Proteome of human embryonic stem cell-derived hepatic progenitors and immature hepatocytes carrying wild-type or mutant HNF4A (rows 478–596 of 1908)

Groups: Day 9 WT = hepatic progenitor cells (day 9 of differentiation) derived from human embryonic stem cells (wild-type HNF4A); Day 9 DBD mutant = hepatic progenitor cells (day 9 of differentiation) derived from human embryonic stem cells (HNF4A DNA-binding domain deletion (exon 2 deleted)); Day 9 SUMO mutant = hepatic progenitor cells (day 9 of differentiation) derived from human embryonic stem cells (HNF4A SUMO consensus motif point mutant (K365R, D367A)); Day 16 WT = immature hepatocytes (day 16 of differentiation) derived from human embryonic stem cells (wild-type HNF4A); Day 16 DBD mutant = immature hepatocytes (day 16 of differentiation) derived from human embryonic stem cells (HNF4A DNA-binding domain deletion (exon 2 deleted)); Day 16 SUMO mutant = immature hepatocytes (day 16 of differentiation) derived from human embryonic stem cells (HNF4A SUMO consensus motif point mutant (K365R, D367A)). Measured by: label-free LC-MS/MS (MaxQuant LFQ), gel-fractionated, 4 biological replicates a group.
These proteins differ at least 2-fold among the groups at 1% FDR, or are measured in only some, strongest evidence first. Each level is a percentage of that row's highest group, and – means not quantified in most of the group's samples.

Annexin A3 (ANXA3) [P12429]: Day 9 WT = 52, Day 9 DBD mutant = 40, Day 9 SUMO mutant = 52, Day 16 WT = 78, Day 16 DBD mutant = 100, Day 16 SUMO mutant = 94; Ras-related protein Ral-A (RALA) [P11233]: Day 9 WT = 31, Day 9 DBD mutant = 31, Day 9 SUMO mutant = 27, Day 16 WT = 100, Day 16 DBD mutant = 71, Day 16 SUMO mutant = 49; GDH/6PGL endoplasmic bifunctional protein (H6PD) [O95479]: Day 9 WT = 42, Day 9 DBD mutant = 37, Day 9 SUMO mutant = 42, Day 16 WT = 100, Day 16 DBD mutant = 28, Day 16 SUMO mutant = 73; Syntaxin-3 (STX3) [Q13277]: Day 9 WT = 33, Day 9 DBD mutant = 38, Day 9 SUMO mutant = 37, Day 16 WT = 100, Day 16 DBD mutant = 63, Day 16 SUMO mutant = 69; Spectrin alpha chain, non-erythrocytic 1 (SPTAN1) [Q13813]: Day 9 WT = 51, Day 9 DBD mutant = 97, Day 9 SUMO mutant = 100, Day 16 WT = 34, Day 16 DBD mutant = 44, Day 16 SUMO mutant = 47; 1-phosphatidylinositol 4,5-bisphosphate phosphodiesterase gamma-1 (PLCG1) [P19174]: Day 9 WT = 48, Day 9 DBD mutant = 100, Day 9 SUMO mutant = 54, Day 16 WT = 28, Day 16 DBD mutant = 21, Day 16 SUMO mutant = 12; Sorcin (SRI) [P30626]: Day 9 WT = 54, Day 9 DBD mutant = 63, Day 9 SUMO mutant = 29, Day 16 WT = 81, Day 16 DBD mutant = 77, Day 16 SUMO mutant = 100; Diablo IAP-binding mitochondrial protein (DIABLO) [Q9NR28]: Day 9 WT = 41, Day 9 DBD mutant = 34, Day 9 SUMO mutant = 39, Day 16 WT = 100, Day 16 DBD mutant = 60, Day 16 SUMO mutant = 84; Prenylcysteine oxidase 1 (PCYOX1) [Q9UHG3]: Day 9 WT = 60, Day 9 DBD mutant = 35, Day 9 SUMO mutant = 59, Day 16 WT = 94, Day 16 DBD mutant = 39, Day 16 SUMO mutant = 100; Large ribosomal subunit protein eL34 (RPL34) [P49207]: Day 9 WT = 81, Day 9 DBD mutant = 66, Day 9 SUMO mutant = 100, Day 16 WT = –, Day 16 DBD mutant = 24, Day 16 SUMO mutant = 31; Mitochondrial proton/calcium exchanger protein (LETM1) [O95202]: Day 9 WT = 51, Day 9 DBD mutant = 32, Day 9 SUMO mutant = 52, Day 16 WT = 100, Day 16 DBD mutant = 46, Day 16 SUMO mutant = 79; V-type proton ATPase subunit G 1 (ATP6V1G1) [O75348]: Day 9 WT = 57, Day 9 DBD mutant = 37, Day 9 SUMO mutant = 28, Day 16 WT = 100, Day 16 DBD mutant = 69, Day 16 SUMO mutant = 73; Coiled-coil domain-containing protein 124 (CCDC124) [Q96CT7]: Day 9 WT = 100, Day 9 DBD mutant = 73, Day 9 SUMO mutant = 77, Day 16 WT = 18, Day 16 DBD mutant = 27, Day 16 SUMO mutant = –; Glycerol-3-phosphate dehydrogenase [NAD(+)], cytoplasmic (GPD1) [P21695]: Day 9 WT = 100, Day 9 DBD mutant = –, Day 9 SUMO mutant = 80, Day 16 WT = 29, Day 16 DBD mutant = –, Day 16 SUMO mutant = 22; Adenylate kinase 4, mitochondrial (AK4) [P27144]: Day 9 WT = 44, Day 9 DBD mutant = 20, Day 9 SUMO mutant = 42, Day 16 WT = 100, Day 16 DBD mutant = 34, Day 16 SUMO mutant = 61; Nardilysin (NRDC) [O43847]: Day 9 WT = 100, Day 9 DBD mutant = 97, Day 9 SUMO mutant = 42, Day 16 WT = 26, Day 16 DBD mutant = 38, Day 16 SUMO mutant = 16.
N-acetyltaurine hydrolase (PTER) [Q96BW5]: Day 9 WT = 30, Day 9 DBD mutant = 45, Day 9 SUMO mutant = 28, Day 16 WT = 37, Day 16 DBD mutant = 100, Day 16 SUMO mutant = 36; Thiosulfate sulfurtransferase (TST) [Q16762]: Day 9 WT = 47, Day 9 DBD mutant = 35, Day 9 SUMO mutant = 38, Day 16 WT = 100, Day 16 DBD mutant = 32, Day 16 SUMO mutant = 71; Drebrin (DBN1) [Q16643]: Day 9 WT = 40, Day 9 DBD mutant = 100, Day 9 SUMO mutant = 52, Day 16 WT = 34, Day 16 DBD mutant = 32, Day 16 SUMO mutant = 48; Putative hydrolase DDAH2 (DDAH2) [O95865]: Day 9 WT = 54, Day 9 DBD mutant = 100, Day 9 SUMO mutant = 52, Day 16 WT = 34, Day 16 DBD mutant = 85, Day 16 SUMO mutant = 66; Selenoprotein H (SELENOH) [Q8IZQ5]: Day 9 WT = 50, Day 9 DBD mutant = 100, Day 9 SUMO mutant = 70, Day 16 WT = 13, Day 16 DBD mutant = 29, Day 16 SUMO mutant = 19; EH domain-containing protein 1 (EHD1) [Q9H4M9]: Day 9 WT = 73, Day 9 DBD mutant = 41, Day 9 SUMO mutant = 100, Day 16 WT = 41, Day 16 DBD mutant = 33, Day 16 SUMO mutant = 48; Reticulocalbin-1 (RCN1) [Q15293]: Day 9 WT = 41, Day 9 DBD mutant = 36, Day 9 SUMO mutant = 38, Day 16 WT = 81, Day 16 DBD mutant = 100, Day 16 SUMO mutant = 90; Syntaxin-7 (STX7) [O15400]: Day 9 WT = 35, Day 9 DBD mutant = 41, Day 9 SUMO mutant = 32, Day 16 WT = 100, Day 16 DBD mutant = 87, Day 16 SUMO mutant = 95; Glucose 1,6-bisphosphate synthase (PGM2L1) [Q6PCE3]: Day 9 WT = 27, Day 9 DBD mutant = 100, Day 9 SUMO mutant = 27, Day 16 WT = 32, Day 16 DBD mutant = 46, Day 16 SUMO mutant = 60; Large neutral amino acids transporter small subunit 1 (SLC7A5) [Q01650]: Day 9 WT = 35, Day 9 DBD mutant = 100, Day 9 SUMO mutant = 56, Day 16 WT = 31, Day 16 DBD mutant = 87, Day 16 SUMO mutant = 34; DNA mismatch repair protein Msh6 (MSH6) [P52701]: Day 9 WT = 82, Day 9 DBD mutant = 100, Day 9 SUMO mutant = 80, Day 16 WT = –, Day 16 DBD mutant = 52, Day 16 SUMO mutant = 21; Synapse-associated protein 1 (SYAP1) [Q96A49]: Day 9 WT = 89, Day 9 DBD mutant = 55, Day 9 SUMO mutant = 100, Day 16 WT = 41, Day 16 DBD mutant = 41, Day 16 SUMO mutant = 24; PDZ and LIM domain protein 1 (PDLIM1) [O00151]: Day 9 WT = 40, Day 9 DBD mutant = 97, Day 9 SUMO mutant = 44, Day 16 WT = 100, Day 16 DBD mutant = 73, Day 16 SUMO mutant = 99; Retrotransposon Gag-like protein 8C (RTL8C/RTL8B) [A6ZKI3]: Day 9 WT = 45, Day 9 DBD mutant = 100, Day 9 SUMO mutant = 72, Day 16 WT = 23, Day 16 DBD mutant = 34, Day 16 SUMO mutant = 42; Cofilin-2 (CFL2) [Q9Y281]: Day 9 WT = 34, Day 9 DBD mutant = 37, Day 9 SUMO mutant = 27, Day 16 WT = 66, Day 16 DBD mutant = 100, Day 16 SUMO mutant = 43; Plexin-B2 (PLXNB2) [O15031]: Day 9 WT = 26, Day 9 DBD mutant = 39, Day 9 SUMO mutant = 25, Day 16 WT = 100, Day 16 DBD mutant = 45, Day 16 SUMO mutant = 47.
Delta-aminolevulinic acid dehydratase (ALAD) [P13716]: Day 9 WT = 42, Day 9 DBD mutant = 100, Day 9 SUMO mutant = 79, Day 16 WT = 23, Day 16 DBD mutant = 46, Day 16 SUMO mutant = 38; Carbonyl reductase [NADPH] 1 (CBR1) [P16152]: Day 9 WT = 100, Day 9 DBD mutant = 93, Day 9 SUMO mutant = 97, Day 16 WT = 31, Day 16 DBD mutant = 58, Day 16 SUMO mutant = 39; Aminoacylase-1 (ACY1) [Q03154]: Day 9 WT = 100, Day 9 DBD mutant = 27, Day 9 SUMO mutant = 87, Day 16 WT = 64, Day 16 DBD mutant = 23, Day 16 SUMO mutant = 52; Protein transport protein Sec23B (SEC23B) [Q15437]: Day 9 WT = 89, Day 9 DBD mutant = 62, Day 9 SUMO mutant = 100, Day 16 WT = 24, Day 16 DBD mutant = 46, Day 16 SUMO mutant = 33; Mitochondrial carrier homolog 2 (MTCH2) [Q9Y6C9]: Day 9 WT = 63, Day 9 DBD mutant = 36, Day 9 SUMO mutant = 47, Day 16 WT = 100, Day 16 DBD mutant = 27, Day 16 SUMO mutant = 45; Ras-related protein Rab-2A (RAB2A) [P61019]: Day 9 WT = 56, Day 9 DBD mutant = 32, Day 9 SUMO mutant = 54, Day 16 WT = 100, Day 16 DBD mutant = 59, Day 16 SUMO mutant = 82; 17S U2 SnRNP complex component HTATSF1 (HTATSF1) [O43719]: Day 9 WT = 57, Day 9 DBD mutant = 100, Day 9 SUMO mutant = 53, Day 16 WT = 25, Day 16 DBD mutant = 41, Day 16 SUMO mutant = 41; Leukotriene A-4 hydrolase (LTA4H) [P09960]: Day 9 WT = 53, Day 9 DBD mutant = 100, Day 9 SUMO mutant = 65, Day 16 WT = 33, Day 16 DBD mutant = 68, Day 16 SUMO mutant = 43; Hexokinase-2 (HK2) [P52789]: Day 9 WT = –, Day 9 DBD mutant = 16, Day 9 SUMO mutant = –, Day 16 WT = 100, Day 16 DBD mutant = 25, Day 16 SUMO mutant = 50; Nicotinamide phosphoribosyltransferase (NAMPT) [P43490]: Day 9 WT = 33, Day 9 DBD mutant = 50, Day 9 SUMO mutant = 39, Day 16 WT = 92, Day 16 DBD mutant = 100, Day 16 SUMO mutant = 87; Solute carrier family 2, facilitated glucose transporter member 8 (SLC2A8) [Q9NY64]: Day 9 WT = 32, Day 9 DBD mutant = 32, Day 9 SUMO mutant = 31, Day 16 WT = 100, Day 16 DBD mutant = 61, Day 16 SUMO mutant = 98; Trifunctional enzyme subunit alpha, mitochondrial (HADHA) [P40939]: Day 9 WT = 46, Day 9 DBD mutant = 39, Day 9 SUMO mutant = 39, Day 16 WT = 100, Day 16 DBD mutant = 55, Day 16 SUMO mutant = 86; Multidrug resistance-associated protein 1 (ABCC1) [P33527]: Day 9 WT = 23, Day 9 DBD mutant = 52, Day 9 SUMO mutant = 26, Day 16 WT = 87, Day 16 DBD mutant = 86, Day 16 SUMO mutant = 100; DNA-directed RNA polymerase III subunit RPC1 (POLR3A) [O14802]: Day 9 WT = 37, Day 9 DBD mutant = 100, Day 9 SUMO mutant = 34, Day 16 WT = 18, Day 16 DBD mutant = 29, Day 16 SUMO mutant = 13; Glutamate dehydrogenase 2, mitochondrial (GLUD2) [P49448]: Day 9 WT = 100, Day 9 DBD mutant = 16, Day 9 SUMO mutant = 37, Day 16 WT = 33, Day 16 DBD mutant = –, Day 16 SUMO mutant = 24; Ribosome-binding protein 1 (RRBP1) [Q9P2E9]: Day 9 WT = 92, Day 9 DBD mutant = 58, Day 9 SUMO mutant = 100, Day 16 WT = 27, Day 16 DBD mutant = 51, Day 16 SUMO mutant = 37.
Microtubule-associated protein 1S (MAP1S) [Q66K74]: Day 9 WT = 45, Day 9 DBD mutant = 100, Day 9 SUMO mutant = 40, Day 16 WT = 21, Day 16 DBD mutant = 62, Day 16 SUMO mutant = 54; Protein arginine N-methyltransferase 5 (PRMT5) [O14744]: Day 9 WT = 62, Day 9 DBD mutant = 100, Day 9 SUMO mutant = 71, Day 16 WT = 34, Day 16 DBD mutant = 81, Day 16 SUMO mutant = 47; Cystine/glutamate transporter (SLC7A11) [Q9UPY5]: Day 9 WT = –, Day 9 DBD mutant = –, Day 9 SUMO mutant = 10, Day 16 WT = 20, Day 16 DBD mutant = 100, Day 16 SUMO mutant = 10; Gamma-glutamyl hydrolase (GGH) [Q92820]: Day 9 WT = 47, Day 9 DBD mutant = 58, Day 9 SUMO mutant = 31, Day 16 WT = 100, Day 16 DBD mutant = 81, Day 16 SUMO mutant = 80; Beta-2-microglobulin (B2M) [P61769]: Day 9 WT = 22, Day 9 DBD mutant = –, Day 9 SUMO mutant = 12, Day 16 WT = 100, Day 16 DBD mutant = –, Day 16 SUMO mutant = 41; Non-selective voltage-gated ion channel VDAC2 (VDAC2) [P45880]: Day 9 WT = 41, Day 9 DBD mutant = 28, Day 9 SUMO mutant = 35, Day 16 WT = 100, Day 16 DBD mutant = 47, Day 16 SUMO mutant = 46; V-type proton ATPase 116 kDa subunit a 1 (ATP6V0A1) [Q93050]: Day 9 WT = 72, Day 9 DBD mutant = 26, Day 9 SUMO mutant = 58, Day 16 WT = 100, Day 16 DBD mutant = 46, Day 16 SUMO mutant = 56; Zinc finger CCCH domain-containing protein 4 (ZC3H4) [Q9UPT8]: Day 9 WT = 67, Day 9 DBD mutant = 100, Day 9 SUMO mutant = 42, Day 16 WT = 15, Day 16 DBD mutant = 33, Day 16 SUMO mutant = 25; Transmembrane protein 104 (TMEM104) [Q8NE00]: Day 9 WT = 25, Day 9 DBD mutant = 39, Day 9 SUMO mutant = 36, Day 16 WT = 100, Day 16 DBD mutant = 56, Day 16 SUMO mutant = 71; Protein SCO1 homolog, mitochondrial (SCO1) [O75880]: Day 9 WT = 57, Day 9 DBD mutant = 28, Day 9 SUMO mutant = 72, Day 16 WT = 100, Day 16 DBD mutant = 31, Day 16 SUMO mutant = 66; Integrin alpha-6 (ITGA6) [P23229]: Day 9 WT = 37, Day 9 DBD mutant = 50, Day 9 SUMO mutant = 28, Day 16 WT = 77, Day 16 DBD mutant = 100, Day 16 SUMO mutant = 58; Calcium load-activated calcium channel (TMCO1) [Q9UM00]: Day 9 WT = 15, Day 9 DBD mutant = –, Day 9 SUMO mutant = –, Day 16 WT = 57, Day 16 DBD mutant = 100, Day 16 SUMO mutant = 24; Acetyl-CoA carboxylase 1 (ACACA) [Q13085]: Day 9 WT = 84, Day 9 DBD mutant = 47, Day 9 SUMO mutant = 100, Day 16 WT = 45, Day 16 DBD mutant = 29, Day 16 SUMO mutant = 45; Myristoylated alanine-rich C-kinase substrate (MARCKS) [P29966]: Day 9 WT = 30, Day 9 DBD mutant = 88, Day 9 SUMO mutant = 40, Day 16 WT = 48, Day 16 DBD mutant = 100, Day 16 SUMO mutant = 41; DNA-directed RNA polymerases I, II, and III subunit RPABC5 (POLR2L) [P62875]: Day 9 WT = 41, Day 9 DBD mutant = 100, Day 9 SUMO mutant = 62, Day 16 WT = 22, Day 16 DBD mutant = 34, Day 16 SUMO mutant = 28; Epithelial cell adhesion molecule (EPCAM) [P16422]: Day 9 WT = 38, Day 9 DBD mutant = 39, Day 9 SUMO mutant = 39, Day 16 WT = 100, Day 16 DBD mutant = 29, Day 16 SUMO mutant = 68.
NADH dehydrogenase [ubiquinone] 1 alpha subcomplex assembly factor 3 (NDUFAF3) [Q9BU61]: Day 9 WT = 58, Day 9 DBD mutant = 33, Day 9 SUMO mutant = 39, Day 16 WT = 100, Day 16 DBD mutant = 52, Day 16 SUMO mutant = 79; Tubulin-folding cofactor B (TBCB) [Q99426]: Day 9 WT = 54, Day 9 DBD mutant = 100, Day 9 SUMO mutant = 60, Day 16 WT = 27, Day 16 DBD mutant = 78, Day 16 SUMO mutant = 44; Vesicle-associated membrane protein 7 (VAMP7) [P51809]: Day 9 WT = 26, Day 9 DBD mutant = 30, Day 9 SUMO mutant = 24, Day 16 WT = 100, Day 16 DBD mutant = 61, Day 16 SUMO mutant = 81; Torsin-1A-interacting protein 2 (TOR1AIP2) [Q8NFQ8]: Day 9 WT = 54, Day 9 DBD mutant = 29, Day 9 SUMO mutant = 59, Day 16 WT = 100, Day 16 DBD mutant = 57, Day 16 SUMO mutant = 75; Malate dehydrogenase, mitochondrial (MDH2) [P40926]: Day 9 WT = 62, Day 9 DBD mutant = 35, Day 9 SUMO mutant = 56, Day 16 WT = 100, Day 16 DBD mutant = 48, Day 16 SUMO mutant = 73; Glutathione S-transferase 3, mitochondrial (MGST3) [O14880]: Day 9 WT = 95, Day 9 DBD mutant = 65, Day 9 SUMO mutant = 96, Day 16 WT = 100, Day 16 DBD mutant = 24, Day 16 SUMO mutant = 81; Small ribosomal subunit protein eS19 (RPS19) [P39019]: Day 9 WT = 89, Day 9 DBD mutant = 72, Day 9 SUMO mutant = 100, Day 16 WT = 26, Day 16 DBD mutant = 40, Day 16 SUMO mutant = 43; Small ribosomal subunit protein uS7m (MRPS7) [Q9Y2R9]: Day 9 WT = 35, Day 9 DBD mutant = 19, Day 9 SUMO mutant = 55, Day 16 WT = 100, Day 16 DBD mutant = 59, Day 16 SUMO mutant = 36; Alpha-actinin-4 (ACTN4) [O43707]: Day 9 WT = 52, Day 9 DBD mutant = 37, Day 9 SUMO mutant = 62, Day 16 WT = 100, Day 16 DBD mutant = 86, Day 16 SUMO mutant = 84; Chromodomain-helicase-DNA-binding protein 4 (CHD4) [Q14839]: Day 9 WT = 68, Day 9 DBD mutant = 100, Day 9 SUMO mutant = 69, Day 16 WT = 30, Day 16 DBD mutant = 58, Day 16 SUMO mutant = 49; Thrombospondin-1 (THBS1) [P07996]: Day 9 WT = 17, Day 9 DBD mutant = –, Day 9 SUMO mutant = –, Day 16 WT = 46, Day 16 DBD mutant = 55, Day 16 SUMO mutant = 100; Sterol carrier protein 2 (SCP2) [P22307]: Day 9 WT = 84, Day 9 DBD mutant = 31, Day 9 SUMO mutant = 63, Day 16 WT = 100, Day 16 DBD mutant = 36, Day 16 SUMO mutant = 64; Myoferlin (MYOF) [Q9NZM1]: Day 9 WT = 41, Day 9 DBD mutant = 40, Day 9 SUMO mutant = 58, Day 16 WT = 70, Day 16 DBD mutant = 74, Day 16 SUMO mutant = 100; NADH dehydrogenase [ubiquinone] flavoprotein 2, mitochondrial (NDUFV2) [P19404]: Day 9 WT = 70, Day 9 DBD mutant = 27, Day 9 SUMO mutant = 41, Day 16 WT = 100, Day 16 DBD mutant = 24, Day 16 SUMO mutant = 44; ATP-dependent RNA helicase DHX15 (DHX15) [O43143]: Day 9 WT = 51, Day 9 DBD mutant = 100, Day 9 SUMO mutant = 58, Day 16 WT = 34, Day 16 DBD mutant = 74, Day 16 SUMO mutant = 43; ERO1-like protein alpha (ERO1A) [Q96HE7]: Day 9 WT = 37, Day 9 DBD mutant = 34, Day 9 SUMO mutant = 32, Day 16 WT = 100, Day 16 DBD mutant = 65, Day 16 SUMO mutant = 89.
Retinol dehydrogenase 13 (RDH13) [Q8NBN7]: Day 9 WT = 47, Day 9 DBD mutant = 23, Day 9 SUMO mutant = 39, Day 16 WT = 100, Day 16 DBD mutant = 61, Day 16 SUMO mutant = 96; Large ribosomal subunit protein eL29 (RPL29) [P47914]: Day 9 WT = 83, Day 9 DBD mutant = 75, Day 9 SUMO mutant = 100, Day 16 WT = 30, Day 16 DBD mutant = 18, Day 16 SUMO mutant = 20; ADP/ATP translocase 2 (SLC25A5) [P05141]: Day 9 WT = 90, Day 9 DBD mutant = 34, Day 9 SUMO mutant = 62, Day 16 WT = 100, Day 16 DBD mutant = 39, Day 16 SUMO mutant = 57; Protein disulfide-isomerase (P4HB) [P07237]: Day 9 WT = 88, Day 9 DBD mutant = 35, Day 9 SUMO mutant = 71, Day 16 WT = 100, Day 16 DBD mutant = 51, Day 16 SUMO mutant = 67; Epoxide hydrolase 1 (EPHX1) [P07099]: Day 9 WT = 64, Day 9 DBD mutant = 27, Day 9 SUMO mutant = 70, Day 16 WT = 100, Day 16 DBD mutant = 55, Day 16 SUMO mutant = 78; A-kinase anchor protein 1, mitochondrial (AKAP1) [Q92667]: Day 9 WT = 100, Day 9 DBD mutant = 16, Day 9 SUMO mutant = 52, Day 16 WT = 38, Day 16 DBD mutant = –, Day 16 SUMO mutant = 11; Intersectin-1 (ITSN1) [Q15811]: Day 9 WT = 56, Day 9 DBD mutant = 100, Day 9 SUMO mutant = 50, Day 16 WT = 42, Day 16 DBD mutant = 48, Day 16 SUMO mutant = 20; Peptidyl-prolyl cis-trans isomerase FKBP4 (FKBP4) [Q02790]: Day 9 WT = 72, Day 9 DBD mutant = 93, Day 9 SUMO mutant = 71, Day 16 WT = 34, Day 16 DBD mutant = 100, Day 16 SUMO mutant = 42; Fructose-bisphosphate aldolase A (ALDOA) [P04075]: Day 9 WT = 75, Day 9 DBD mutant = 74, Day 9 SUMO mutant = 78, Day 16 WT = 37, Day 16 DBD mutant = 100, Day 16 SUMO mutant = 50; Lysosomal dipeptide transporter MFSD1 (MFSD1) [Q9H3U5]: Day 9 WT = 23, Day 9 DBD mutant = 29, Day 9 SUMO mutant = 19, Day 16 WT = 100, Day 16 DBD mutant = 47, Day 16 SUMO mutant = 96; Liprin-alpha-1 (PPFIA1) [Q13136]: Day 9 WT = 74, Day 9 DBD mutant = 51, Day 9 SUMO mutant = 100, Day 16 WT = 20, Day 16 DBD mutant = 19, Day 16 SUMO mutant = –; Sister chromatid cohesion protein PDS5 homolog A (PDS5A) [Q29RF7]: Day 9 WT = 66, Day 9 DBD mutant = 100, Day 9 SUMO mutant = 63, Day 16 WT = 51, Day 16 DBD mutant = 27, Day 16 SUMO mutant = 34; Cytochrome b-c1 complex subunit 1, mitochondrial (UQCRC1) [P31930]: Day 9 WT = 42, Day 9 DBD mutant = 29, Day 9 SUMO mutant = 37, Day 16 WT = 100, Day 16 DBD mutant = 48, Day 16 SUMO mutant = 52; Solute carrier family 67 member A1 (SLC67A1) [Q96BI1]: Day 9 WT = 51, Day 9 DBD mutant = 31, Day 9 SUMO mutant = 54, Day 16 WT = 100, Day 16 DBD mutant = 45, Day 16 SUMO mutant = 44; 2,4-dienoyl-CoA reductase [(3E)-enoyl-CoA-producing], mitochondrial (DECR1) [Q16698]: Day 9 WT = 83, Day 9 DBD mutant = 39, Day 9 SUMO mutant = 89, Day 16 WT = 100, Day 16 DBD mutant = 40, Day 16 SUMO mutant = 70; Dipeptidyl peptidase 1 (CTSC) [P53634]: Day 9 WT = 67, Day 9 DBD mutant = 79, Day 9 SUMO mutant = 31, Day 16 WT = 77, Day 16 DBD mutant = 100, Day 16 SUMO mutant = 79.
Small ribosomal subunit protein uS19 (RPS15) [P62841]: Day 9 WT = 73, Day 9 DBD mutant = 72, Day 9 SUMO mutant = 100, Day 16 WT = 19, Day 16 DBD mutant = 34, Day 16 SUMO mutant = 37; Regulator of chromosome condensation (RCC1) [P18754]: Day 9 WT = 34, Day 9 DBD mutant = 31, Day 9 SUMO mutant = 28, Day 16 WT = 100, Day 16 DBD mutant = 77, Day 16 SUMO mutant = 96; Prostaglandin reductase 1 (PTGR1) [Q14914]: Day 9 WT = 44, Day 9 DBD mutant = 35, Day 9 SUMO mutant = 68, Day 16 WT = 73, Day 16 DBD mutant = 100, Day 16 SUMO mutant = 49; Sorbitol dehydrogenase (SORD) [Q00796]: Day 9 WT = 28, Day 9 DBD mutant = 53, Day 9 SUMO mutant = 40, Day 16 WT = 63, Day 16 DBD mutant = 57, Day 16 SUMO mutant = 100; WD repeat-containing protein 1 (WDR1) [O75083]: Day 9 WT = 37, Day 9 DBD mutant = 51, Day 9 SUMO mutant = 48, Day 16 WT = 55, Day 16 DBD mutant = 100, Day 16 SUMO mutant = 85; Ras-related protein Rab-5C (RAB5C) [P51148]: Day 9 WT = 40, Day 9 DBD mutant = 24, Day 9 SUMO mutant = 44, Day 16 WT = 100, Day 16 DBD mutant = 60, Day 16 SUMO mutant = 54; Glutamine amidotransferase-like class 1 domain-containing protein 3, mitochondrial (GATD3) [P0DPI2]: Day 9 WT = 33, Day 9 DBD mutant = 21, Day 9 SUMO mutant = 61, Day 16 WT = 100, Day 16 DBD mutant = 49, Day 16 SUMO mutant = 34; Electron transfer flavoprotein-ubiquinone oxidoreductase, mitochondrial (ETFDH) [Q16134]: Day 9 WT = 50, Day 9 DBD mutant = 27, Day 9 SUMO mutant = 41, Day 16 WT = 100, Day 16 DBD mutant = –, Day 16 SUMO mutant = 55; Ribosome maturation protein SBDS (SBDS) [Q9Y3A5]: Day 9 WT = 93, Day 9 DBD mutant = 42, Day 9 SUMO mutant = 100, Day 16 WT = 34, Day 16 DBD mutant = 60, Day 16 SUMO mutant = 40; Trifunctional enzyme subunit beta, mitochondrial (HADHB) [P55084]: Day 9 WT = 35, Day 9 DBD mutant = 27, Day 9 SUMO mutant = 25, Day 16 WT = 100, Day 16 DBD mutant = 59, Day 16 SUMO mutant = 64; Serine beta-lactamase-like protein LACTB, mitochondrial (LACTB) [P83111]: Day 9 WT = 82, Day 9 DBD mutant = 29, Day 9 SUMO mutant = 70, Day 16 WT = 100, Day 16 DBD mutant = 25, Day 16 SUMO mutant = 81; DNA-directed RNA polymerase II subunit RPB2 (POLR2B) [P30876]: Day 9 WT = 62, Day 9 DBD mutant = 100, Day 9 SUMO mutant = 6, Day 16 WT = –, Day 16 DBD mutant = –, Day 16 SUMO mutant = –; ATP-dependent 6-phosphofructokinase, muscle type (PFKM) [P08237]: Day 9 WT = 52, Day 9 DBD mutant = 100, Day 9 SUMO mutant = 89, Day 16 WT = 27, Day 16 DBD mutant = 55, Day 16 SUMO mutant = 38; Lysosomal alpha-glucosidase (GAA) [P10253]: Day 9 WT = 48, Day 9 DBD mutant = 53, Day 9 SUMO mutant = 36, Day 16 WT = 82, Day 16 DBD mutant = 84, Day 16 SUMO mutant = 100; SPRY domain-containing protein 4 (SPRYD4) [Q8WW59]: Day 9 WT = 42, Day 9 DBD mutant = 34, Day 9 SUMO mutant = 40, Day 16 WT = 100, Day 16 DBD mutant = 51, Day 16 SUMO mutant = 74; Junction plakoglobin (JUP) [P14923]: Day 9 WT = 49, Day 9 DBD mutant = 41, Day 9 SUMO mutant = 41, Day 16 WT = 79, Day 16 DBD mutant = 49, Day 16 SUMO mutant = 100.
Large ribosomal subunit protein eL36 (RPL36) [Q9Y3U8]: Day 9 WT = 82, Day 9 DBD mutant = 65, Day 9 SUMO mutant = 100, Day 16 WT = 17, Day 16 DBD mutant = 19, Day 16 SUMO mutant = 26; Zyxin (ZYX) [Q15942]: Day 9 WT = 42, Day 9 DBD mutant = 41, Day 9 SUMO mutant = 39, Day 16 WT = 69, Day 16 DBD mutant = 68, Day 16 SUMO mutant = 100; Oxygen-dependent coproporphyrinogen-III oxidase, mitochondrial (CPOX) [P36551]: Day 9 WT = 74, Day 9 DBD mutant = 33, Day 9 SUMO mutant = 58, Day 16 WT = 100, Day 16 DBD mutant = 45, Day 16 SUMO mutant = 81; High mobility group protein B2 (HMGB2) [P26583]: Day 9 WT = 62, Day 9 DBD mutant = 100, Day 9 SUMO mutant = 50, Day 16 WT = 35, Day 16 DBD mutant = 94, Day 16 SUMO mutant = 40; Procathepsin L (CTSL) [P07711]: Day 9 WT = 22, Day 9 DBD mutant = –, Day 9 SUMO mutant = 24, Day 16 WT = 100, Day 16 DBD mutant = 33, Day 16 SUMO mutant = 72; Uridine phosphorylase 1 (UPP1) [Q16831]: Day 9 WT = 23, Day 9 DBD mutant = 42, Day 9 SUMO mutant = 24, Day 16 WT = 44, Day 16 DBD mutant = 100, Day 16 SUMO mutant = 58; Flavin-containing monooxygenase 1 (FMO1) [Q01740]: Day 9 WT = 90, Day 9 DBD mutant = 21, Day 9 SUMO mutant = 100, Day 16 WT = 63, Day 16 DBD mutant = –, Day 16 SUMO mutant = 25.